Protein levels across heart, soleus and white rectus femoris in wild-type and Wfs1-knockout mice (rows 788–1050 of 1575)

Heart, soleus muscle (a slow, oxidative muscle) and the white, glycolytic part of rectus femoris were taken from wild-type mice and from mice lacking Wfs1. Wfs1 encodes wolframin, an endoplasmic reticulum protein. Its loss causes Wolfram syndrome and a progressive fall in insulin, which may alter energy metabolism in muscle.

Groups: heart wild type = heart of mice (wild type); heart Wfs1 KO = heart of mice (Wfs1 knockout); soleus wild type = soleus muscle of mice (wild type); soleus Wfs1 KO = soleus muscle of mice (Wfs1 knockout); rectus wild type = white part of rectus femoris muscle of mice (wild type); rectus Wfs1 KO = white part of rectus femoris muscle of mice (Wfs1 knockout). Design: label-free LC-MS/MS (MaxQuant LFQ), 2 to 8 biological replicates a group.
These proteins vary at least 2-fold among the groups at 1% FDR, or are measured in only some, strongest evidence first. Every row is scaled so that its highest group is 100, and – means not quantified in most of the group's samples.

gene	heart wild type	heart Wfs1 KO	soleus wild type	soleus Wfs1 KO	rectus wild type	rectus Wfs1 KO
Nt5dc3	44	42	15	40	90	100
Map2k2	28	28	33	22	100	50
Uba1	36	43	89	100	91	70
Ube2l3	26	27	58	69	100	50
Ube2i	59	100	–	10	–	–
Phyhd1	26	34	93	100	–	6
Hdhd3	100	77	62	49	22	54
Setd7	–	–	16	17	100	37
Tango2	96	100	55	41	–	15
Ddb1	35	36	67	83	100	67
Cisd2	95	100	36	14	50	32
Acat2	8	5	15	69	18	100
Acss2	19	13	94	55	12	100
Rab10	33	37	70	63	100	69
Rpl28	100	61	11	24	–	–
Aprt	26	34	72	100	74	90
Tmem43	14	12	20	21	32	100
Rps6	100	70	29	19	37	21
Asrgl1	30	37	66	74	100	59
Sra1	30	21	46	50	100	37
Pdcd6	59	66	67	26	100	24
Atp5f1d	100	96	35	36	23	45
Rnh1	31	32	51	88	100	79
Myh1	–	–	100	66	10	60
Npepps	33	36	100	96	78	65
Txndc17	25	25	49	64	100	47
Rps3a	100	99	31	39	43	30
Rcn2	18	–	–	–	10	100
Gpt	28	35	100	57	46	66
Col15a1	100	61	49	52	13	26
Ahcy	36	40	72	72	100	61
Impa1	31	33	55	67	100	49
Serhl	100	95	48	54	18	54
Col4a2	74	100	9	29	–	12
Eloc	36	36	59	78	100	79
Rpl38	76	100	–	–	12	29
Tkt	11	12	26	32	22	100
Prrc1	23	23	100	97	41	52
Q8VE95	93	100	67	89	24	59
Bgn	34	23	100	47	5	11
Prkaa2	42	43	18	24	100	66
Fgb	100	73	39	26	45	25
Hddc2	–	18	37	62	100	64
Dhrs11	56	92	96	100	13	38
Drg2	30	19	59	62	100	76
Tmem38a	24	28	40	21	100	35
Aldh1l1	11	10	–	–	11	100
Fkbp3	36	38	83	100	85	78
Nme1	32	25	88	100	64	80
Nln	13	9	89	100	7	19
Tpm1	96	100	22	32	86	62
Dpp9	16	23	80	55	100	91
Kpna1	33	28	42	20	100	47
Rraga/Rragb	28	24	54	50	100	54
Abcd3	71	100	20	11	–	–
Dstn	89	100	37	46	31	52
Atp5f1b	100	100	51	48	25	50
Dmac2l	100	91	19	18	19	19
S100a13	76	100	21	19	18	43
Fkbp5	30	26	63	52	100	74
Wdsub1	19	–	–	–	100	63
Acy3	66	100	–	26	–	13
Anxa6	29	32	86	19	100	17
Tubb4b/Tubb4a	97	100	46	32	33	22
Srsf3	78	100	30	22	28	40
Ubr4	51	46	93	11	100	20
Psma6	37	40	68	87	100	84
Rps26	100	62	–	16	31	17
Eif5a/Eif5a2	37	39	66	67	100	76
Prkaca	36	42	80	74	100	72
Prkag3	–	–	–	–	100	19
Clpb	86	100	–	13	–	–
Parvb	77	100	33	42	28	24
Cox17	74	100	13	17	11	–
Lman1	69	49	23	36	34	100
Eif3j2/Eif3j1	29	33	44	43	100	48
Cd9	28	14	51	100	27	68
Flnc	32	30	86	100	25	52
Mcts1	36	40	84	83	100	79
Ptpa	26	22	92	100	98	71
Qdpr	34	34	36	51	100	60
Fdxr	100	77	50	80	17	33
Lypla2	28	33	83	81	100	52
Aspa	–	–	100	13	8	40
Mylk	29	17	76	75	99	100
Cavin1	100	92	45	79	23	85
Ddost	100	95	19	31	70	85
Vars1	32	33	52	83	95	100
Mavs	23	17	97	100	33	30
Arpc3	99	100	32	57	30	57
Dnajc19	100	90	23	23	20	25
Aldh1a1	28	26	39	76	55	100
Adh1	29	31	89	100	66	96
Tmlhe	63	100	41	43	–	24
Ecpas	40	37	67	19	100	33
Fars2	100	76	50	24	22	42
Psmd13	39	39	94	76	100	68
Pgm3	18	14	35	100	31	36
Chchd2	76	100	51	47	29	28
Ampd3	100	90	29	13	–	–
Gnai2	77	100	37	40	29	49
Ptges2	94	100	51	55	23	46
Eef1a1	31	28	29	85	24	100
Psmb3	41	42	77	97	100	98
Flot1	100	63	44	43	13	60
Shmt1	–	–	13	25	100	52
Mfge8	18	25	100	39	–	10
Man2c1	15	16	100	83	32	35
Tfam	100	75	–	38	15	16
Snta1	35	38	25	41	100	98
Rbmxl1	48	51	27	100	22	69
Glrx	28	29	56	62	100	85
Ube2b	26	26	74	65	100	53
Slc44a2	–	–	22	51	100	61
Rnf123	–	–	49	19	100	30
Acad9	92	100	51	61	30	63
Aldh2	68	69	89	100	29	87
Tars1	32	26	52	100	95	61
Get3	41	38	75	89	100	83
Prmt1	20	27	72	100	75	57
Cops5	40	41	77	75	100	94
Asph	88	100	20	31	80	69
Bloc1s5	40	40	33	96	32	100
Gorasp2	19	19	35	100	16	41
Hspa9	100	93	62	58	29	70
Iars1	35	34	57	70	100	56
2310061I04Rik	49	100	37	8	–	41
Katnal2/Afg2a	33	34	59	84	100	80
Rpl13a	93	100	16	20	–	–
Ak2	100	92	35	31	42	73
Gmpr	82	100	22	94	9	10
Ptbp1	85	100	49	45	17	46
Lrpprc	100	89	45	21	37	33
Idh3g	99	100	46	26	26	57
Sqstm1	20	26	64	100	87	50
Mrpl21	86	100	50	52	17	28
Myoc	–	–	95	100	12	24
Nenf	58	39	37	25	100	33
Ablim2	97	93	20	52	87	100
Dbt	100	93	61	40	21	27
Cs	100	92	39	39	23	40
Inpp1	30	43	52	100	14	23
Dync1li1	86	100	23	15	49	38
Nono	100	67	–	21	31	41
Adprh	35	37	71	82	100	66
Ahnak2	22	16	30	100	17	49
Coa3	100	92	24	15	–	–
Lrrc20	–	–	28	29	100	37
Bsg	93	100	41	49	38	47
Ldhd	21	13	94	100	29	68
Naa50	25	30	100	88	63	65
Bcat2	85	100	51	64	34	79
Pgd	27	31	51	88	52	100
Cndp2	33	36	58	75	100	68
Rps29	100	86	19	23	39	36
Ociad2	34	29	36	23	100	91
Arpc2	100	91	27	42	37	60
Eml1	43	41	30	36	100	76
Hnrnpc	99	100	48	67	35	52
Klc4	46	100	–	15	31	24
Rbm3	20	30	53	100	35	70
Prep	38	34	87	100	92	79
Tuba1b	88	100	35	27	26	31
Ptrh2	100	82	38	25	22	27
Mt-Cyb	62	100	17	–	19	17
Arpc4	93	100	28	51	31	60
Ptrhd1	19	20	38	69	100	48
Ube2o	29	28	88	84	100	58
Eif6	24	22	57	100	77	49
Snd1	100	60	–	26	19	39
Psmd6	36	42	75	68	100	65
Cfh	82	100	23	–	–	35
Tecr	27	39	19	14	100	50
Plaa	34	37	65	62	100	69
Cavin2	100	96	46	38	22	50
Psmd12	39	40	92	65	100	69
Ssbp1	100	87	33	41	27	39
Mix23	100	98	58	65	32	63
Ube2n	35	39	79	51	100	62
Pfdn2	39	43	77	100	93	70
Pdap1	37	21	57	92	100	84
Psmd8	35	33	80	60	100	59
Psmd14	38	39	92	82	100	71
Cox15	100	63	32	16	37	–
Psma2	45	41	80	87	100	100
Map2k4	31	29	29	27	100	53
Dnajc11	100	63	28	15	–	–
Lancl1	24	31	93	100	89	84
Ykt6	37	27	81	30	100	50
Sar1a	36	40	67	63	100	96
Picalm	96	100	52	37	29	30
Dnaja1	100	56	38	22	20	39
Nfu1	100	88	58	49	31	43
Fuom	–	–	47	100	18	51
Abhd5	–	–	10	13	9	100
Dnajb4	63	38	75	100	20	39
Fsd2	28	26	14	21	100	43
Hmgcl	100	99	96	80	33	79
Gapdh	26	27	20	39	100	85
Psma5	44	38	74	99	100	86
Hif1an	–	–	40	24	100	28
Ndufaf2	100	67	47	31	20	32
Ppt1	94	100	44	50	42	50
Myl6	90	89	44	82	21	100
Rps20	100	85	21	38	37	49
Hprt1	75	86	47	100	20	48
Lamc1	94	100	19	32	13	24
Psma4	37	38	72	67	100	79
Txnl1	36	41	54	100	87	67
Ap2a1	97	100	26	38	40	63
Ephx1	24	23	100	43	11	34
Art3	82	100	39	22	73	62
Matr3	84	100	60	32	18	34
Erap1	35	36	60	54	100	76
Mtfr1l	99	100	–	–	26	43
Rras	85	100	62	33	29	46
Fam136a	100	72	46	57	24	46
Ca1	61	90	49	100	36	81
Psmb1	38	48	70	60	100	78
Macf1	31	20	22	100	–	–
Twf2	76	100	42	54	30	20
D2hgdh	100	82	45	48	31	45
Mrpl19	61	100	46	35	22	33
Mesd	35	26	55	74	100	77
Eprs1	38	35	61	53	100	54
Vapb	32	33	32	52	81	100
Mrpl1	62	100	39	23	19	23
Sgta	44	33	84	100	95	94
Psmc2	43	45	81	72	100	64
Mrpl12	97	100	61	48	33	47
Psma7	45	43	79	90	100	93
Cse1l	30	41	47	12	100	24
Aqp1	98	100	75	34	12	35
Gart	35	42	67	79	100	68
Crkl	40	37	100	94	93	82
Bcl2l13	97	100	49	26	45	32
Pfkfb1	–	21	100	49	92	89
Glrx3	38	40	84	69	100	53
Jpt1	85	73	23	19	100	39
Wdr1	40	39	93	100	43	50
Armc1	84	100	51	28	28	26
Arl6ip5	27	33	76	73	74	100
Ppp1r12b	100	97	76	80	18	48
Lonp1	100	95	61	44	35	47
Bckdk	91	100	80	13	15	16
Rps17	100	57	22	24	33	25
Bckdha	89	100	57	48	36	51
Serpina1c	70	41	88	36	100	43
Glo1	35	32	71	59	100	49
Gps1	42	40	80	61	100	74
Akt2	34	38	55	57	100	90
Rngtt	42	39	19	24	100	28
Tmco1	56	29	40	53	99	100
Thbs4	–	–	56	100	20	22
Pcmt1	42	44	57	47	100	64
Ace	44	31	60	19	100	66
Myl12b	100	86	18	20	–	25
Uap1	20	20	32	100	33	56
Fkbp2	40	20	43	62	71	100
Mrps26	100	92	–	35	21	35
Psmd3	45	46	98	88	100	78
Mpz	–	–	49	100	17	18
Dynll1	22	21	47	100	30	54